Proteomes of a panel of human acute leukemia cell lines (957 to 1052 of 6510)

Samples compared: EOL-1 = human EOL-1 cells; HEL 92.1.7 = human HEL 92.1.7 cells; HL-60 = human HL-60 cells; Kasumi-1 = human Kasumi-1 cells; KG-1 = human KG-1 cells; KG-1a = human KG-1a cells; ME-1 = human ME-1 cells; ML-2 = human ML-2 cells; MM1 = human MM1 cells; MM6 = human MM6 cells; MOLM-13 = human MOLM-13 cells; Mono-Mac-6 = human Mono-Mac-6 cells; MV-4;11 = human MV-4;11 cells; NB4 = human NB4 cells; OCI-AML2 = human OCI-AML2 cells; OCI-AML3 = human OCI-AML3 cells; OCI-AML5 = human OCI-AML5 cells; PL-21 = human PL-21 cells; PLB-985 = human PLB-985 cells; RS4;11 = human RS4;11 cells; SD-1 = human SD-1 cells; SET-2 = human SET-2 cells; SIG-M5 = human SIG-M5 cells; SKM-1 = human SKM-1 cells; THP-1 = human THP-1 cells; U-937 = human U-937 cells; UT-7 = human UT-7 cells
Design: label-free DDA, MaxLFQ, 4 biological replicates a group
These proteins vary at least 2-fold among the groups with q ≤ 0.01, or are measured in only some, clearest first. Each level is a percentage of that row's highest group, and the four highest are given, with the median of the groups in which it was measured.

{"Symbol": "RAB5B", "Protein": "Ras-related protein Rab-5B", "Levels": "THP-1 (100), PL-21 (74), HL-60 (63), NB4 (53), median of 27 (27)"}
{"Symbol": "TMEM161A", "Protein": "Transmembrane protein 161A", "Levels": "HL-60 (100), MM6 (51), U-937 (51), MM1 (48), median of 27 (31)"}
{"Symbol": "HEXA", "Protein": "Beta-hexosaminidase subunit alpha", "Levels": "MM1 (100), Mono-Mac-6 (77), ML-2 (62), U-937 (57), median of 27 (28)"}
{"Symbol": "EFHD2", "Protein": "EF-hand domain-containing protein D2", "Levels": "PL-21 (100), SKM-1 (97), U-937 (87), OCI-AML3 (78), median of 27 (47)"}
{"Symbol": "NIT2", "Protein": "Omega-amidase NIT2", "Levels": "ME-1 (100), PLB-985 (59), OCI-AML2 (58), SIG-M5 (55), median of 27 (40)"}
{"Symbol": "NDE1", "Protein": "Nuclear distribution protein nudE homolog 1", "Levels": "SD-1 (100), KG-1a (65), PL-21 (55), SKM-1 (50), median of 27 (36)"}
{"Symbol": "STX3", "Protein": "Syntaxin-3", "Levels": "Mono-Mac-6 (100), SKM-1 (64), MM6 (62), MM1 (56), median of 24 (20)"}
{"Symbol": "PPP1R18", "Protein": "Phostensin", "Levels": "OCI-AML2 (100), SD-1 (92), RS4;11 (92), OCI-AML3 (66), median of 27 (40)"}
{"Symbol": "ACAD8", "Protein": "Isobutyryl-CoA dehydrogenase, mitochondrial", "Levels": "ME-1 (100), KG-1a (84), HEL 92.1.7 (62), HL-60 (49), median of 26 (30)"}
{"Symbol": "OCIAD2", "Protein": "OCIA domain-containing protein 2", "Levels": "SKM-1 (100), HL-60 (90), Kasumi-1 (74), EOL-1 (73), median of 17 (42)"}
{"Symbol": "STAT3", "Protein": "Signal transducer and activator of transcription 3", "Levels": "SET-2 (100), HEL 92.1.7 (76), KG-1a (70), KG-1 (54), median of 27 (30)"}
{"Symbol": "SIRT5", "Protein": "NAD-dependent protein deacylase sirtuin-5, mitochondrial", "Levels": "KG-1 (100), SKM-1 (66), RS4;11 (62), MOLM-13 (46), median of 26 (25)"}
{"Symbol": "TNFAIP8L2", "Protein": "Tumor necrosis factor alpha-induced protein 8-like protein 2", "Levels": "SKM-1 (100), OCI-AML3 (84), MM1 (74), THP-1 (73), median of 27 (29)"}
{"Symbol": "CPNE1", "Protein": "Copine-1", "Levels": "ME-1 (100), HEL 92.1.7 (85), NB4 (65), KG-1 (48), median of 27 (31)"}
{"Symbol": "Mgu", "Protein": "Uroporphyrinogen-III synthase", "Levels": "HEL 92.1.7 (100), UT-7 (74), SET-2 (72), Kasumi-1 (60), median of 27 (29)"}
{"Symbol": "TYROBP", "Protein": "TYRO protein tyrosine kinase-binding protein", "Levels": "OCI-AML2 (100), THP-1 (57), MOLM-13 (52), MM1 (38), median of 12 (23)"}
{"Symbol": "CARHSP1", "Protein": "Calcium-regulated heat-stable protein 1", "Levels": "RS4;11 (100), EOL-1 (49), KG-1a (47), UT-7 (43), median of 27 (31)"}
{"Symbol": "JAK1", "Protein": "Tyrosine-protein kinase JAK1", "Levels": "MV-4;11 (100), KG-1 (92), UT-7 (87), RS4;11 (84), median of 27 (40)"}
{"Symbol": "PTPN1", "Protein": "Tyrosine-protein phosphatase non-receptor type 1", "Levels": "UT-7 (100), SET-2 (43), SD-1 (29), RS4;11 (27), median of 27 (15)"}
{"Symbol": "SLC35B2", "Protein": "Adenosine 3'-phospho 5'-phosphosulfate transporter 1", "Levels": "HL-60 (100), Mono-Mac-6 (99), MM6 (72), ML-2 (67), median of 27 (39)"}
{"Symbol": "MIPEP", "Protein": "Mitochondrial intermediate peptidase", "Levels": "HL-60 (100), PLB-985 (54), ML-2 (40), PL-21 (40), median of 27 (28)"}
{"Symbol": "PGM2L1", "Protein": "Glucose 1,6-bisphosphate synthase", "Levels": "OCI-AML5 (100), KG-1a (71), ME-1 (45), Kasumi-1 (24), median of 14 (9)"}
{"Symbol": "LUZP1", "Protein": "Leucine zipper protein 1", "Levels": "UT-7 (100), HEL 92.1.7 (96), KG-1a (84), SKM-1 (78), median of 27 (46)"}
{"Symbol": "CD37", "Protein": "Leukocyte antigen CD37", "Levels": "SD-1 (100), OCI-AML2 (42), MM1 (41), U-937 (36), median of 19 (21)"}
{"Symbol": "TP53BP1", "Protein": "TP53-binding protein 1", "Levels": "THP-1 (100), NB4 (86), UT-7 (86), SET-2 (85), median of 27 (59)"}
{"Symbol": "UHRF1", "Protein": "E3 ubiquitin-protein ligase UHRF1", "Levels": "RS4;11 (100), EOL-1 (51), OCI-AML2 (48), UT-7 (47), median of 27 (31)"}
{"Symbol": "NLN", "Protein": "Neurolysin, mitochondrial", "Levels": "SKM-1 (100), MM1 (85), ME-1 (83), PLB-985 (80), median of 27 (59)"}
{"Symbol": "ERLIN2", "Protein": "Erlin-2", "Levels": "MM1 (100), KG-1a (76), KG-1 (66), MOLM-13 (62), median of 27 (42)"}
{"Symbol": "TPP1", "Protein": "Tripeptidyl-peptidase 1", "Levels": "OCI-AML3 (100), MM1 (86), Mono-Mac-6 (80), MOLM-13 (63), median of 27 (30)"}
{"Symbol": "GPD2", "Protein": "Glycerol-3-phosphate dehydrogenase, mitochondrial", "Levels": "THP-1 (100), ML-2 (61), SD-1 (56), PL-21 (52), median of 26 (27)"}
{"Symbol": "TARBP1", "Protein": "tRNA (guanosine(18)-2'-O)-methyltransferase TARBP1", "Levels": "OCI-AML3 (100), OCI-AML2 (82), MOLM-13 (70), HL-60 (62), median of 27 (29)"}
{"Symbol": "PLEKHA2", "Protein": "Pleckstrin homology domain-containing family A member 2", "Levels": "KG-1 (100), OCI-AML5 (61), SD-1 (57), U-937 (51), median of 27 (32)"}
{"Symbol": "AGPAT5", "Protein": "1-acyl-sn-glycerol-3-phosphate acyltransferase epsilon", "Levels": "ME-1 (100), HL-60 (73), MOLM-13 (65), OCI-AML3 (57), median of 27 (34)"}
{"Symbol": "KPNA2", "Protein": "Importin subunit alpha-1", "Levels": "KG-1 (100), SKM-1 (83), HEL 92.1.7 (78), OCI-AML3 (68), median of 27 (48)"}
{"Symbol": "SACS", "Protein": "Sacsin", "Levels": "HL-60 (100), PLB-985 (75), KG-1 (59), OCI-AML3 (49), median of 26 (33)"}
{"Symbol": "MT-CYB", "Protein": "Cytochrome b", "Levels": "HL-60 (100), ME-1 (98), ML-2 (94), EOL-1 (67), median of 24 (28)"}
{"Symbol": "LYSMD2", "Protein": "LysM and putative peptidoglycan-binding domain-containing protein 2", "Levels": "U-937 (100), SKM-1 (73), SD-1 (72), ME-1 (70), median of 27 (32)"}
{"Symbol": "VARS2", "Protein": "Valine--tRNA ligase, mitochondrial", "Levels": "KG-1 (100), EOL-1 (79), SD-1 (65), KG-1a (61), median of 26 (33)"}
{"Symbol": "SCML2", "Protein": "Sex comb on midleg-like protein 2", "Levels": "RS4;11 (100), PLB-985 (86), ME-1 (76), OCI-AML5 (67), median of 22 (46)"}
{"Symbol": "TMEM165", "Protein": "Putative divalent cation/proton antiporter TMEM165", "Levels": "Kasumi-1 (100), HL-60 (70), ML-2 (47), PL-21 (45), median of 27 (30)"}
{"Symbol": "FXYD5", "Protein": "FXYD domain-containing ion transport regulator 5", "Levels": "U-937 (100), Kasumi-1 (99), UT-7 (86), HL-60 (83), median of 19 (51)"}
{"Symbol": "PRKCB", "Protein": "Protein kinase C beta type", "Levels": "SD-1 (100), SET-2 (88), ML-2 (88), UT-7 (86), median of 27 (51)"}
{"Symbol": "RGS10", "Protein": "Regulator of G-protein signaling 10", "Levels": "OCI-AML5 (100), KG-1a (99), Kasumi-1 (73), KG-1 (67), median of 27 (27)"}
{"Symbol": "SURF4", "Protein": "Surfeit locus protein 4", "Levels": "HL-60 (100), MM6 (77), Mono-Mac-6 (76), MM1 (62), median of 27 (36)"}
{"Symbol": "CARMIL2", "Protein": "Capping protein, Arp2/3 and myosin-I linker protein 2", "Levels": "KG-1 (100), RS4;11 (76), KG-1a (61), SD-1 (31), median of 13 (17)"}
{"Symbol": "ELF1", "Protein": "ETS-related transcription factor Elf-1", "Levels": "RS4;11 (100), ML-2 (83), MV-4;11 (75), OCI-AML2 (62), median of 27 (36)"}
{"Symbol": "NXF3", "Protein": "Nuclear RNA export factor 3", "Levels": "PLB-985 (100), ML-2 (31), SIG-M5 (30), OCI-AML2 (23), median of 12 (17)"}
{"Symbol": "ALDOC", "Protein": "Fructose-bisphosphate aldolase C", "Levels": "MOLM-13 (100), MV-4;11 (75), HEL 92.1.7 (64), SET-2 (56), median of 27 (20)"}
{"Symbol": "NSD3", "Protein": "Histone-lysine N-methyltransferase NSD3", "Levels": "KG-1 (100), KG-1a (55), OCI-AML2 (43), PL-21 (37), median of 27 (26)"}
{"Symbol": "SQSTM1", "Protein": "Sequestosome-1", "Levels": "ML-2 (100), U-937 (69), Mono-Mac-6 (62), MM6 (54), median of 27 (27)"}
{"Symbol": "GSS", "Protein": "Glutathione synthetase", "Levels": "HEL 92.1.7 (100), ME-1 (68), PL-21 (57), MM1 (49), median of 27 (35)"}
{"Symbol": "ATAD3B", "Protein": "ATPase family AAA domain-containing protein 3B", "Levels": "HL-60 (100), SIG-M5 (44), PLB-985 (36), SD-1 (33), median of 23 (14)"}
{"Symbol": "MCAT", "Protein": "Malonyl-CoA-acyl carrier protein transacylase, mitochondrial", "Levels": "HL-60 (100), OCI-AML2 (53), OCI-AML5 (43), NB4 (41), median of 27 (32)"}
{"Symbol": "CYRIB", "Protein": "CYFIP-related Rac1 interactor B", "Levels": "SKM-1 (100), MOLM-13 (61), MV-4;11 (45), EOL-1 (44), median of 27 (34)"}
{"Symbol": "BROX", "Protein": "BRO1 domain-containing protein BROX", "Levels": "OCI-AML2 (100), SKM-1 (85), OCI-AML3 (64), MV-4;11 (60), median of 27 (41)"}
{"Symbol": "RDH13", "Protein": "Retinol dehydrogenase 13", "Levels": "ME-1 (100), SET-2 (82), HEL 92.1.7 (71), PLB-985 (64), median of 26 (36)"}
{"Symbol": "ALDH3A2", "Protein": "Aldehyde dehydrogenase family 3 member A2", "Levels": "ML-2 (100), NB4 (68), HL-60 (56), SKM-1 (56), median of 24 (34)"}
{"Symbol": "AK6", "Protein": "Adenylate kinase isoenzyme 6", "Levels": "UT-7 (100), PLB-985 (92), THP-1 (81), MM6 (72), median of 27 (38)"}
{"Symbol": "CORO1C", "Protein": "Coronin-1C", "Levels": "HEL 92.1.7 (100), SET-2 (52), UT-7 (50), NB4 (41), median of 27 (23)"}
{"Symbol": "CHTF18", "Protein": "Chromosome transmission fidelity protein 18 homolog", "Levels": "KG-1 (100), ML-2 (83), KG-1a (72), HL-60 (67), median of 27 (39)"}
{"Symbol": "SLC7A5", "Protein": "Large neutral amino acids transporter small subunit 1", "Levels": "NB4 (100), U-937 (77), MV-4;11 (75), KG-1a (75), median of 27 (40)"}
{"Symbol": "GGA2", "Protein": "ADP-ribosylation factor-binding protein GGA2", "Levels": "MM1 (100), ML-2 (96), THP-1 (61), MM6 (60), median of 27 (39)"}
{"Symbol": "SDHAF4", "Protein": "Succinate dehydrogenase assembly factor 4, mitochondrial", "Levels": "MM1 (100), MM6 (77), Mono-Mac-6 (44), OCI-AML3 (40), median of 23 (24)"}
{"Symbol": "SULT1A1/SULT1A2", "Protein": "Sulfotransferase 1A1", "Levels": "U-937 (100), UT-7 (77), SET-2 (27), MV-4;11 (16), median of 7 (16)"}
{"Symbol": "SKP2", "Protein": "S-phase kinase-associated protein 2", "Levels": "UT-7 (100), RS4;11 (88), PLB-985 (67), NB4 (56), median of 25 (32)"}
{"Symbol": "GNE", "Protein": "Bifunctional UDP-N-acetylglucosamine 2-epimerase/N-acetylmannosamine kinase", "Levels": "MM1 (100), RS4;11 (89), OCI-AML2 (88), MM6 (86), median of 25 (50)"}
{"Symbol": "FHOD1", "Protein": "FH1/FH2 domain-containing protein 1", "Levels": "HEL 92.1.7 (100), KG-1a (86), SET-2 (70), Kasumi-1 (60), median of 27 (29)"}
{"Symbol": "CARM1", "Protein": "Histone-arginine methyltransferase CARM1", "Levels": "UT-7 (100), RS4;11 (45), U-937 (41), SD-1 (39), median of 27 (27)"}
{"Symbol": "EHD2", "Protein": "EH domain-containing protein 2", "Levels": "SET-2 (100), UT-7 (18), HEL 92.1.7 (6), MM6 (5), median of 11 (4)"}
{"Symbol": "C12orf57", "Protein": "Protein C10", "Levels": "THP-1 (100), Kasumi-1 (99), RS4;11 (87), HEL 92.1.7 (72), median of 27 (29)"}
{"Symbol": "ERC1", "Protein": "ELKS/Rab6-interacting/CAST family member 1", "Levels": "PL-21 (100), HEL 92.1.7 (96), SET-2 (93), ME-1 (85), median of 26 (39)"}
{"Symbol": "NUSAP1", "Protein": "Nucleolar and spindle-associated protein 1", "Levels": "RS4;11 (100), HEL 92.1.7 (94), U-937 (71), ML-2 (70), median of 27 (46)"}
{"Symbol": "CGAS", "Protein": "Cyclic GMP-AMP synthase", "Levels": "EOL-1 (100), MOLM-13 (74), Kasumi-1 (70), OCI-AML5 (67), median of 27 (33)"}
{"Symbol": "PCYT2", "Protein": "Ethanolamine-phosphate cytidylyltransferase", "Levels": "Mono-Mac-6 (100), MM6 (83), UT-7 (72), SET-2 (52), median of 27 (37)"}
{"Symbol": "ACAA1", "Protein": "3-ketoacyl-CoA thiolase, peroxisomal", "Levels": "HL-60 (100), ME-1 (82), SKM-1 (76), Kasumi-1 (67), median of 27 (37)"}
{"Symbol": "CD36", "Protein": "Platelet glycoprotein 4", "Levels": "U-937 (100), HEL 92.1.7 (73), OCI-AML3 (62), UT-7 (56), median of 11 (23)"}
{"Symbol": "XPC", "Protein": "DNA repair protein complementing XP-C cells", "Levels": "SIG-M5 (100), MV-4;11 (77), SD-1 (68), OCI-AML3 (65), median of 27 (41)"}
{"Symbol": "TRIM21", "Protein": "E3 ubiquitin-protein ligase TRIM21", "Levels": "ML-2 (100), MM1 (65), OCI-AML2 (54), SD-1 (54), median of 27 (42)"}
{"Symbol": "MYBPH", "Protein": "Myosin-binding protein H", "Levels": "OCI-AML3 (100), MV-4;11 (7), THP-1 (2), OCI-AML5 (<1)"}
{"Symbol": "ELMO2", "Protein": "Engulfment and cell motility protein 2", "Levels": "THP-1 (100), OCI-AML3 (82), MM1 (76), MOLM-13 (74), median of 25 (55)"}
{"Symbol": "ATP6V0A2", "Protein": "V-type proton ATPase 116 kDa subunit a 2", "Levels": "ML-2 (100), HL-60 (74), ME-1 (59), Kasumi-1 (55), median of 27 (39)"}
{"Symbol": "ARPC1A", "Protein": "Actin-related protein 2/3 complex subunit 1A", "Levels": "RS4;11 (100), KG-1a (93), SIG-M5 (82), THP-1 (56), median of 27 (40)"}
{"Symbol": "APPL1", "Protein": "DCC-interacting protein 13-alpha", "Levels": "ME-1 (100), THP-1 (66), EOL-1 (60), MOLM-13 (57), median of 27 (40)"}
{"Symbol": "CKAP2", "Protein": "Cytoskeleton-associated protein 2", "Levels": "ML-2 (100), PL-21 (90), U-937 (75), KG-1 (64), median of 27 (50)"}
{"Symbol": "ATP2B4", "Protein": "Plasma membrane calcium-transporting ATPase 4", "Levels": "KG-1a (100), OCI-AML5 (91), SKM-1 (85), KG-1 (81), median of 27 (44)"}
{"Symbol": "GALK1", "Protein": "Galactokinase", "Levels": "MV-4;11 (100), Kasumi-1 (89), OCI-AML3 (79), RS4;11 (75), median of 27 (42)"}
{"Symbol": "FHIP2A", "Protein": "FHF complex subunit HOOK interacting protein 2A", "Levels": "RS4;11 (100), Kasumi-1 (85), ME-1 (73), KG-1a (71), median of 26 (31)"}
{"Symbol": "KBTBD11", "Protein": "Kelch repeat and BTB domain-containing protein 11", "Levels": "OCI-AML5 (100), U-937 (76), MOLM-13 (58), Kasumi-1 (49), median of 19 (38)"}
{"Symbol": "OXR1", "Protein": "Oxidation resistance protein 1", "Levels": "KG-1a (100), KG-1 (79), OCI-AML5 (77), MOLM-13 (70), median of 26 (27)"}
{"Symbol": "DYNC1LI2", "Protein": "Cytoplasmic dynein 1 light intermediate chain 2", "Levels": "EOL-1 (100), THP-1 (86), KG-1a (69), SET-2 (62), median of 27 (44)"}
{"Symbol": "GUSB", "Protein": "Beta-glucuronidase", "Levels": "MM1 (100), Kasumi-1 (68), Mono-Mac-6 (53), ML-2 (47), median of 27 (30)"}
{"Symbol": "PNPLA6", "Protein": "Patatin-like phospholipase domain-containing protein 6", "Levels": "SET-2 (100), MV-4;11 (90), MOLM-13 (72), SD-1 (65), median of 27 (34)"}
{"Symbol": "SDCBP", "Protein": "Syntenin-1", "Levels": "MOLM-13 (100), PL-21 (80), OCI-AML5 (79), ML-2 (78), median of 26 (40)"}
{"Symbol": "FXN", "Protein": "Frataxin, mitochondrial", "Levels": "HL-60 (100), SET-2 (74), KG-1a (58), KG-1 (54), median of 26 (35)"}
{"Symbol": "ATP2A3", "Protein": "Sarcoplasmic/endoplasmic reticulum calcium ATPase 3", "Levels": "SET-2 (100), ME-1 (76), HL-60 (74), Kasumi-1 (57), median of 27 (31)"}
{"Symbol": "EBF1", "Protein": "Transcription factor COE1", "Levels": "RS4;11 (100), NB4 (23), ML-2 (6), EOL-1 (3), median of 7 (3)"}